# Polar metabolites in mouse heart after aortic constriction, with or without the ERR agonist SLU-PP-915

Mice underwent either transverse aortic constriction (TAC) or a sham operation. TAC narrows the aorta, so the left ventricle works against a chronically raised pressure, which leads to hypertrophy and eventually failure. For six weeks the mice received vehicle or SLU-PP-915 twice daily. SLU-PP-915 is a synthetic agonist of the estrogen-related receptors, nuclear receptors that switch on genes for mitochondrial biogenesis and fatty-acid oxidation. Heart metabolites were measured by positive-mode reversed-phase LC-MS.

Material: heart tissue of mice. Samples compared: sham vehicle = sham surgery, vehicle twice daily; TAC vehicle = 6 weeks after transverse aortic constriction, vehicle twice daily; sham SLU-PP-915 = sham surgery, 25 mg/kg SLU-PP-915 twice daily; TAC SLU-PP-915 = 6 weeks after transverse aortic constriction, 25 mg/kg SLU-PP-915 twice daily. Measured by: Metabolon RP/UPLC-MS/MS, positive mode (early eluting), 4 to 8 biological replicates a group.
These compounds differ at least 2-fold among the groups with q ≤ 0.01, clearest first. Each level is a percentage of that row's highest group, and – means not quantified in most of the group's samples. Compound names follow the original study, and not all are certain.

molecule,sham vehicle,TAC vehicle,sham SLU-PP-915,TAC SLU-PP-915
N-Acetylaspartylglutamic acid,<1,100,<1,39
Pro-Hyp-Pro,2,100,34,56
CAR 4:0;OH,100,93,3,8
Anserine,100,10,90,13
Carnosine,100,10,86,22
1-Methyl-4-imidazoleacetic acid,46,6,100,36
5-Hydroxylysine,18,100,56,86
Adenine,100,23,21,11
5-Aminovaleric acid betaine,100,52,11,21
1-Methylnicotinamide,30,100,12,85
1-Methyl-5-imidazoleacetic acid,100,78,17,30
"N,N-Dimethylalanine",7,100,26,15
Adenosine,100,10,12,8
Imidazolepropionic acid,35,100,16,10
Tiglylcarnitine,40,100,28,19
Taurocyamine,57,100,15,40
Trigonelline,28,100,37,42
N6-Carboxymethyllysine,43,19,100,52
CAR 4:0;DC,100,21,100,31
Succinylcarnitine,75,20,100,27
Pyridoxamine,53,28,100,68
Histidine methyl ester,31,63,87,100
Putrescine,20,79,30,100
Spermidine,25,79,34,100
Ascorbic acid,22,100,33,46
Cysteinylglycine,27,33,100,77
Thiamine,29,39,82,100
N-Acetylserine,100,70,42,34
N1-Acetylspermidine or N8-Acetylspermidine,33,85,56,100
NMN,66,33,100,100
Imidazoleacetic acid,76,27,100,58
Ergothioneine,59,100,33,54
Glycerophosphoserine (tentative),36,100,40,55
Pantetheine,75,37,100,62
Glycerophosphocholine,100,88,53,38
Carnitine,89,46,100,77

Pro-Hyp-Pro, a tripeptide released from collagen, rises sharply in vehicle-treated TAC hearts (100 against 2 in sham) and is lower with the drug (56), in line with fibrotic remodelling under pressure overload. The muscle dipeptides anserine and carnosine fall in both TAC groups, whereas N-acetylaspartylglutamate is essentially confined to TAC hearts. Adenosine and adenine peak only in vehicle-treated sham hearts; purine levels can be sensitive to the time taken to harvest and freeze the tissue.